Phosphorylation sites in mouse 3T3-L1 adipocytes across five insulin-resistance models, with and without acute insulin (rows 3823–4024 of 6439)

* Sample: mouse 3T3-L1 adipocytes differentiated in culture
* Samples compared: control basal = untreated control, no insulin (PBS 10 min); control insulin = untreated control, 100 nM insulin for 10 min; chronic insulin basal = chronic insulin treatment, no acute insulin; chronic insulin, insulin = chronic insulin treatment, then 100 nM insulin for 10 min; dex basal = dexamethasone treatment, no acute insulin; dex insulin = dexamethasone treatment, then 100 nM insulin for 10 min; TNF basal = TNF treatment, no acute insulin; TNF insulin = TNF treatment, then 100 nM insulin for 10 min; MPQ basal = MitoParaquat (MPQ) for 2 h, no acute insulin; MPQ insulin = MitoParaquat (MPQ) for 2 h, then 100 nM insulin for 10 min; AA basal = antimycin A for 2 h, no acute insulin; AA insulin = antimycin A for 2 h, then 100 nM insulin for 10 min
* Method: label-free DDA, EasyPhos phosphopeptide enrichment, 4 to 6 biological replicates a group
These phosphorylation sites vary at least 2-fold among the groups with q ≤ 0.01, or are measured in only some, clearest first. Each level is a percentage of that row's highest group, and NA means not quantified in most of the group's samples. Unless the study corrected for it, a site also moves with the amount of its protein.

Gene	Site	Accession	control basal	control insulin	chronic insulin basal	chronic insulin, insulin	dex basal	dex insulin	TNF basal	TNF insulin	MPQ basal	MPQ insulin	AA basal	AA insulin
Abca1	S1145	P41233	NA	100	NA	22	59	57	NA	70	NA	74	63	97
Vim	S7	P20152	15	59	13	27	54	100	16	64	41	51	62	80
Fam114a1	T186	Q9D281	50	50	82	70	32	21	88	100	83	50	28	86
Ssbp2	T333	Q9CYZ8	45	57	56	52	72	100	77	85	39	56	48	59
Dgat1	S40	Q9Z2A7	99	100	40	34	42	48	38	49	87	69	54	67
Bicd2	S336	Q921C5	NA	100	31	51	13	97	64	86	40	NA	26	40
Tbx2	S360	Q60707	83	84	98	100	58	40	59	36	64	67	71	60
Hspe1	S51	Q64433	43	39	49	51	100	76	46	41	50	47	49	45
Fkbp15	S346	Q6P9Q6	21	NA	23	42	13	NA	21	100	15	NA	15	38
Pdcd4	S94	Q61823	81	76	39	49	61	64	58	53	83	100	85	80
Mapk1	T179	P63085	NA	99	NA	NA	NA	100	NA	26	NA	85	NA	34
Mrtfa	T488	Q8K4J6	45	71	81	100	76	88	70	87	55	90	61	72
Vcl	S579	Q64727	100	87	82	78	49	49	50	50	88	73	92	88
Srrm2	S1866	Q8BTI8	58	42	41	28	100	68	48	38	55	48	67	61
Zeb2	S1122	Q9R0G7	66	65	75	78	48	26	100	86	73	93	79	66
Cep170b	S1349	Q80U49	23	29	20	NA	55	34	28	32	27	NA	100	89
Set	S30	Q9EQU5	55	43	52	62	100	84	75	64	60	60	61	55
Arfgef2	S1518	A2A5R2	100	46	33	24	35	43	38	34	75	47	50	42
Cic	S225	Q924A2	49	100	45	67	53	97	45	72	20	96	35	64
Mlf2	S145	Q99KX1	68	66	75	100	46	18	54	72	65	71	59	74
Sec62	T158	Q8BU14	100	81	87	90	46	43	75	73	90	77	92	98
Slc30a6	S382	Q8BJM5	47	100	25	24	38	74	24	49	34	74	28	58
Mideas	S988	E9Q2I4	44	100	43	40	45	89	40	59	39	78	45	78
Slc26a2	S12	Q62273	27	77	18	29	16	99	31	55	34	100	39	77
Rnf11	S21	Q9QYK7	86	84	85	68	NA	21	66	76	87	74	100	69
Prag1	Y391	Q571I4	67	47	85	100	46	35	76	58	51	46	39	37
Clasp2	S531	Q8BRT1	93	79	73	33	100	86	90	69	94	55	82	59
Naa10	S205	Q9QY36	51	58	83	74	100	97	64	54	54	47	60	52
Zc3h13	S369	E9Q784	51	46	60	38	100	75	40	27	64	59	71	61
Mybbp1a	S1323	Q7TPV4	74	59	45	48	49	47	100	85	62	47	43	52
Mtmr14	S624	Q8VEL2	NA	79	NA	13	NA	100	NA	NA	NA	50	NA	26
Bag3	T291 and/or S297	Q9JLV1	62	45	82	100	40	48	73	56	70	66	46	36
Nsd3	S547	Q6P2L6	56	64	52	66	85	100	66	62	53	62	34	40
Rbm7	S125	Q9CQT2	25	79	89	77	42	86	58	69	46	100	24	35
Msh6	S14	P54276	71	100	36	43	39	58	59	70	64	82	52	60
Sh2b2	S130	Q9JID9	59	56	41	38	75	100	40	24	38	43	13	19
Map3k5	S1036 and/or S1040	O35099	100	59	57	46	37	34	51	46	90	61	69	66
Ndrg1	S332	Q62433	20	100	33	NA	90	NA	35	NA	14	30	15	53
Eeig2	S195	Q8BQS4	39	NA	NA	51	92	94	100	NA	19	NA	60	NA
Tnks1bp1	S1437	P58871	45	65	83	100	37	39	41	56	49	60	50	48
Gab1	T504	Q9QYY0	80	88	46	51	43	53	62	64	84	100	77	78
Pcyt1a	S329	P49586	66	73	84	77	30	40	77	86	74	82	100	91
Ahnak	S4968	E9Q616	NA	30	NA	13	23	NA	NA	NA	NA	100	23	NA
Fas	T211	P25446	29	16	28	23	43	28	89	100	47	95	55	34
Bnip3l	S61	Q9Z2F7	51	37	55	52	98	98	61	59	57	62	100	99
Yap1	S123	P46938	45	35	37	45	100	85	73	38	49	42	45	19
Apc	S1040	Q61315	100	53	72	48	82	33	67	24	91	51	94	58
Raver1	S499	Q9CW46	11	100	7	7	11	NA	14	NA	NA	47	9	43
Bag3	S404	Q9JLV1	46	55	67	100	40	56	53	59	51	80	47	57
Prr12	Y386	E9PYL2	39	73	48	61	46	100	37	54	24	73	33	44
Apc	S1370	Q61315	81	82	100	97	57	43	67	73	93	87	83	71
Serbp1	S234	Q9CY58	48	69	50	69	45	79	90	100	43	86	54	64
Bsg	T358	P18572	57	NA	43	38	16	NA	50	100	18	NA	26	NA
Ints12	S354	Q9D168	34	90	76	81	13	100	34	45	31	87	69	93
Ahnak	S5542	E9Q616	43	24	45	34	100	55	58	47	43	34	42	28
Plin3	T220	Q9DBG5	87	71	96	97	53	41	90	70	100	91	97	88
Eif1	T27	P48024	14	93	73	100	NA	NA	NA	23	NA	NA	20	44
Srrm2	S1064	Q8BTI8	74	37	41	28	100	73	90	35	100	22	100	50
Tbcel	S41	Q8C5W3	48	80	48	70	NA	52	85	100	47	81	50	54
Atxn2	S836	O70305	69	58	100	100	74	64	63	44	61	68	75	58
Ppp1r18	S126	Q8BQ30	NA	34	48	45	NA	NA	100	95	NA	39	NA	NA
Fam117a	S29	Q7TNF9	76	72	75	94	87	76	45	44	83	91	100	89
Rbm15	S678	Q0VBL3	38	28	43	20	NA	12	NA	100	41	14	17	33
Slc15a4	S281	Q91W98	87	69	41	35	75	70	80	98	78	65	90	100
Tsc22d4	S219	Q9EQN3	NA	NA	23	31	NA	12	100	23	44	13	53	12
Arhgef40	S959	Q3UPH7	97	78	72	77	42	55	98	100	81	69	65	65
Srrm2	S1631	Q8BTI8	70	61	54	38	100	69	48	37	63	65	65	73
Pde3b	S512	Q61409	NA	100	NA	NA	NA	59	NA	37	NA	79	NA	50
Srrm2	S1360	Q8BTI8	66	51	45	39	100	67	57	40	58	57	55	57
Ahnak	T551	E9Q616	38	44	39	36	78	44	52	38	54	37	100	79
Srrm2	S2075	Q8BTI8	67	53	57	47	100	71	66	44	58	58	61	59
Zmym2	T839	Q9CU65	59	100	NA	21	28	85	53	57	58	58	34	73
Sft2d2	S9	Q8VD57	NA	NA	NA	NA	21	NA	NA	NA	NA	NA	87	100
Lpin1	S260	Q91ZP3	21	35	70	15	72	100	NA	16	31	56	46	28
Sesn1	T320	P58006	91	57	35	21	100	75	23	21	66	46	72	67
Plcb4	S890	Q91UZ1	30	11	56	35	98	100	NA	19	NA	32	62	NA
Usp6nl	S544	Q80XC3	93	84	25	21	79	100	62	69	75	78	44	49
Arhgap42	S778	B2RQE8	58	55	45	86	54	100	68	71	40	81	34	19
Lpp	S146	Q8BFW7	68	66	100	57	28	49	NA	68	67	51	46	40
Synpo	T197	Q8CC35	50	37	22	49	NA	77	100	81	56	81	83	76
Cbl	S665	P22682	NA	14	NA	NA	56	NA	NA	NA	NA	11	NA	100
Srrm1	S387	Q52KI8	69	58	57	35	100	74	41	26	76	59	67	84
Plec	S4633	Q9QXS1	59	19	69	23	100	34	65	16	77	21	54	56
Ikzf5	T311	Q8BU00	NA	NA	89	81	29	66	47	58	22	100	42	50
Strap	T345	Q9Z1Z2	NA	100	28	68	NA	58	NA	57	NA	99	NA	46
Palld	S1394	Q9ET54	NA	69	NA	100	NA	13	NA	NA	NA	26	NA	NA
Dlg5	T998	E9Q9R9	100	52	NA	64	23	34	93	80	95	66	62	56
Dpm1	S13	O70152	100	86	39	43	29	45	33	46	93	78	75	74
Cttnbp2nl	S488	Q99LJ0	44	53	77	96	49	47	84	100	44	62	50	51
Snx2	S185	Q9CWK8	47	42	48	40	100	86	70	56	42	45	49	39
Tns2	S830	Q8CGB6	39	78	18	16	83	100	25	57	34	52	36	43
Fxyd1	S82	Q9Z239	29	36	22	33	100	76	23	29	23	31	39	33
Rtn4	S223	Q99P72	21	48	11	32	NA	37	42	39	17	100	13	16
Atp13a1	S896	Q9EPE9	100	83	46	50	33	34	46	52	78	69	65	69
Prrx1	T71	P63013	38	29	83	100	19	38	99	71	44	57	66	46
Cdc42ep4	S308	Q9JM96	18	51	NA	NA	35	NA	35	NA	38	100	26	70
Eepd1	S173	Q3TGW2	92	81	56	48	60	61	52	49	81	75	95	100
Mplkip	S46	Q9D011	68	42	82	85	100	78	66	45	77	69	54	40
Eif4ebp1	S100	Q60876	74	93	81	76	43	40	67	55	83	100	86	78
Pikfyve	S307	Q9Z1T6	86	78	55	40	47	49	60	65	92	100	75	90
Atg2b	S379	Q80XK6	30	90	NA	12	41	100	43	45	36	71	NA	41
Arhgef17	S822	Q80U35	64	48	54	49	63	57	96	100	62	49	56	49
Gga2	Y423	Q6P5E6	NA	NA	33	100	20	NA	27	NA	29	NA	NA	NA
Esrra	T29	O08580	91	67	39	14	100	69	34	16	70	53	62	40
Dennd1b	S516	Q3U1T9	91	95	87	77	60	52	52	32	84	83	100	88
Eef2k	S73	O08796	73	100	50	73	NA	70	67	81	61	98	17	81
Fam117b	S176	Q3U3E2	NA	NA	49	100	NA	24	19	18	NA	16	NA	18
Golga1	S47	Q9CW79	100	NA	NA	NA	NA	NA	NA	NA	NA	73	14	NA
Znf263	S180	Q8CF60	58	51	57	50	100	85	77	66	64	61	74	65
Pdzd2	S2193	E9Q1M1	44	82	NA	21	NA	NA	38	100	19	NA	NA	NA
Ptpn21	S777	Q62136	84	100	34	44	29	37	52	94	53	83	58	71
Nfib	S265	P97863	93	86	100	88	46	35	85	89	83	67	65	50
Vcpip1	S997	Q8CDG3	100	66	98	85	58	42	89	65	90	57	78	56
Kif26b	S1007	Q7TNC6	57	53	38	29	NA	NA	100	86	25	20	43	22
Sox5	S414	P35710	34	82	29	29	60	71	27	29	38	100	51	42
Mia2	S1112	Q91ZV0	48	24	36	32	100	58	38	21	54	40	46	33
Zc3h6	S1150	Q8BYK8	51	44	44	49	100	76	55	45	56	56	63	51
Sash1	S534	P59808	44	56	49	60	27	56	95	100	50	62	45	52
Hectd1	S1576	Q69ZR2	87	74	60	43	63	55	57	63	78	72	100	93
Znf768	S191	Q8R0T2	70	59	50	45	100	99	54	46	80	79	86	80
Txnrd3	S6	Q99MD6	78	76	93	100	40	41	66	64	72	69	71	75
Sf3b2	T763	Q3UJB0	49	36	49	49	100	81	74	63	55	51	66	58
Lrpap1	S208	P55302	21	35	53	100	NA	NA	23	27	26	27	36	33
Raph1	S192	F2Z3U3	36	62	100	95	68	85	48	54	38	56	61	68
Pdzd2	S1985	E9Q1M1	100	80	47	41	49	55	96	91	83	97	66	90
Gramd4	S75	Q8CB44	100	54	71	59	38	33	58	61	80	44	53	54
Nhsl2	S305	B1AXH1	58	57	79	100	24	17	82	41	66	33	53	35
Dag1	S810	Q62165	NA	30	26	NA	100	NA	37	33	NA	NA	NA	NA
Cgnl1	S389	Q6AW69	50	54	90	100	60	54	65	71	70	57	58	39
Bltp3a	S746	B2KF50	NA	NA	NA	NA	25	NA	NA	NA	NA	NA	84	100
Znf638	S381	Q61464	NA	100	NA	NA	NA	84	NA	26	NA	60	NA	38
Ap3d1	S825	O54774	34	100	NA	37	NA	23	NA	54	11	57	NA	64
Hivep2	S946	Q3UHF7	64	90	39	47	21	13	50	35	100	88	39	61
Prrc2a	S1083	Q7TSC1	34	100	37	98	35	78	28	82	43	89	49	77
Cdv3	S8	Q4VAA2	41	21	NA	43	60	NA	100	74	42	25	93	61
Arhgef17	S152	Q80U35	34	29	48	27	38	19	100	59	32	52	62	41
Cmtm4	T192	Q8CJ61	28	100	9	NA	NA	29	13	NA	31	93	25	90
Ahnak	S893	E9Q616	62	55	87	100	52	44	93	85	63	63	61	62
Srrm2	T1848	Q8BTI8	57	43	43	17	100	41	33	19	52	42	53	60
Gpatch8	S735	A2A6A1	44	47	41	17	100	66	46	37	55	49	49	64
Tmpo	S66	Q61033	57	48	85	91	73	68	100	84	60	60	59	51
Rnf213	S274	E9Q555	NA	38	24	16	NA	NA	81	100	16	26	NA	13
Snx17	S325	Q8BVL3	29	72	36	71	NA	NA	36	56	40	100	NA	91
Dclk1	T336	Q9JLM8	39	34	91	81	22	25	66	100	32	23	42	63
Srrm1	S779	Q52KI8	80	55	95	68	81	60	36	25	74	73	69	100
Elf4	S646	Q9Z2U4	41	37	82	100	59	63	88	NA	38	39	42	37
Eif4b	S406	Q8BGD9	42	65	71	88	99	100	82	87	41	81	37	45
Eif4b	S409	Q8BGD9	42	65	71	88	99	100	82	87	41	81	37	45
Zwint	S216	Q9CQU5	55	48	56	58	73	51	91	84	49	43	100	79
Cep170b	S1122	Q80U49	73	46	64	54	81	65	100	61	80	54	68	47
Tab3	S103	Q571K4	NA	25	NA	NA	100	75	NA	NA	NA	NA	100	88
Srrm2	S1798 and/or T1800	Q8BTI8	73	42	40	30	100	63	45	22	48	50	61	53
Lsp1	S180	P19973	80	79	100	74	47	15	62	65	77	90	58	75
Son	S1728	Q9QX47	61	50	34	NA	100	75	52	48	55	36	55	63
Hirip3	S152	Q8BLH7	22	18	45	29	44	34	100	78	26	NA	21	18
Arhgef17	S381	Q80U35	79	NA	56	52	NA	NA	100	31	73	NA	46	NA
H2-K1	S351	P01901	38	36	32	26	21	25	100	88	48	41	50	43
Arhgef10	S34	Q8C033	92	75	77	50	44	31	90	100	92	61	81	72
Tlnrd1	S15	Q9ERE8	NA	100	NA	30	NA	61	NA	35	15	85	NA	31
Larp1	T1048	Q6ZQ58	9	85	NA	42	NA	100	10	44	NA	70	10	58
Tapt1	S520	Q4VBD2	NA	NA	NA	NA	11	31	NA	NA	NA	NA	74	100
Map6	S905	Q7TSJ2	48	45	88	100	44	37	74	70	52	64	56	55
Dact3	S165	Q0PHV7	78	90	69	NA	44	36	96	100	63	67	58	71
Ssbp3	T360	Q9D032	32	73	45	47	52	100	36	39	40	75	43	57
Mgrn1	S428	Q9D074	70	73	91	84	48	48	100	94	68	72	63	61
Ppargc1b	S145	Q8VHJ7	54	57	52	80	94	100	27	39	64	67	49	27
Acta2/Actg2/Actc1	S241	P62737	83	71	82	84	38	39	100	85	69	65	72	64
Eppk1	S1537	Q8R0W0	65	59	57	55	98	58	75	61	46	29	100	98
Flcn	S71	Q8QZS3	67	100	NA	33	18	52	42	62	56	86	NA	40
Lrig1	S957	P70193	82	88	68	61	52	53	32	29	88	100	35	92
Trim3	S437	Q9R1R2	56	58	46	44	39	50	95	100	54	53	43	50
Dffa	S314	O54786	56	42	53	49	100	76	63	48	60	58	62	52
Xpc	S93	P51612	71	62	43	35	100	84	60	57	65	52	62	71
Thrap3	S572	Q569Z6	47	50	74	64	95	100	37	40	43	47	40	41
Col3a1	S1248	P08121	78	84	71	100	NA	NA	17	NA	79	70	79	58
Nos3	T635	P70313	16	NA	NA	15	NA	NA	NA	23	17	100	NA	88
Ddt	S90	O35215	75	70	92	100	53	48	72	68	80	81	92	74
Tns1	S963	E9Q0S6	38	42	17	15	100	60	20	36	26	25	54	40
Tns2	S455	Q8CGB6	43	81	31	22	81	100	20	37	47	44	31	53
Aifm1	T520	Q9Z0X1	63	70	NA	NA	37	100	43	33	39	22	47	57
Triobp	S591	Q99KW3	70	64	82	84	16	16	28	79	62	100	65	65
Septin6	S416	Q9R1T4	88	99	93	69	50	49	74	60	100	94	84	86
Frs2	T135	Q8C180	NA	62	NA	24	NA	100	NA	37	NA	67	NA	63
Anxa6	S494	P14824	71	68	68	33	31	26	57	100	67	58	57	57
Srrm2	T1974	Q8BTI8	77	56	59	41	100	71	51	35	65	57	69	70
Rc3h2	T982	P0C090	NA	NA	22	24	37	NA	NA	NA	NA	27	100	86
Lyst	S2156	P97412	99	90	39	37	20	26	12	74	100	50	53	NA
Hs1bp3	S3	Q3TC93	78	81	73	95	38	81	100	91	64	74	63	56
Cald1	S157	E9QA15	22	37	36	56	NA	NA	100	100	30	38	22	36
Itsn1	S335	Q9Z0R4	77	81	100	90	45	46	60	57	73	72	80	76
Nup98	S673	Q6PFD9	40	48	53	57	84	100	58	54	35	39	40	38
Brat1	S743	Q8C3R1	100	71	54	36	NA	NA	50	35	52	58	53	78
Stim1	T665	P70302	65	18	59	82	100	NA	28	17	NA	39	50	22
Nab2	S162	Q61127	37	65	87	100	32	42	51	51	37	56	19	40
Sh3tc1	S105	G3X9F6	42	58	99	100	NA	NA	32	56	41	42	36	53
Kif13b	S1409	A0A286YCV9	100	64	59	37	82	65	47	22	96	77	100	60
Nfatc4	S311	Q8K120	NA	100	NA	53	NA	NA	38	84	NA	96	NA	49
Birc6	S593	O88738	70	56	51	49	35	34	55	58	61	55	86	100
Srrm2	S1972	Q8BTI8	78	56	59	41	100	71	52	35	65	57	69	71
Frmd8	S21 and/or S24	Q3UFK8	63	78	47	45	57	76	77	100	41	65	47	58
Hcfc1	S666	Q61191	61	88	39	45	80	100	56	69	54	76	50	73
Arhgef2	S151	Q60875	94	68	52	39	37	31	68	100	83	69	81	76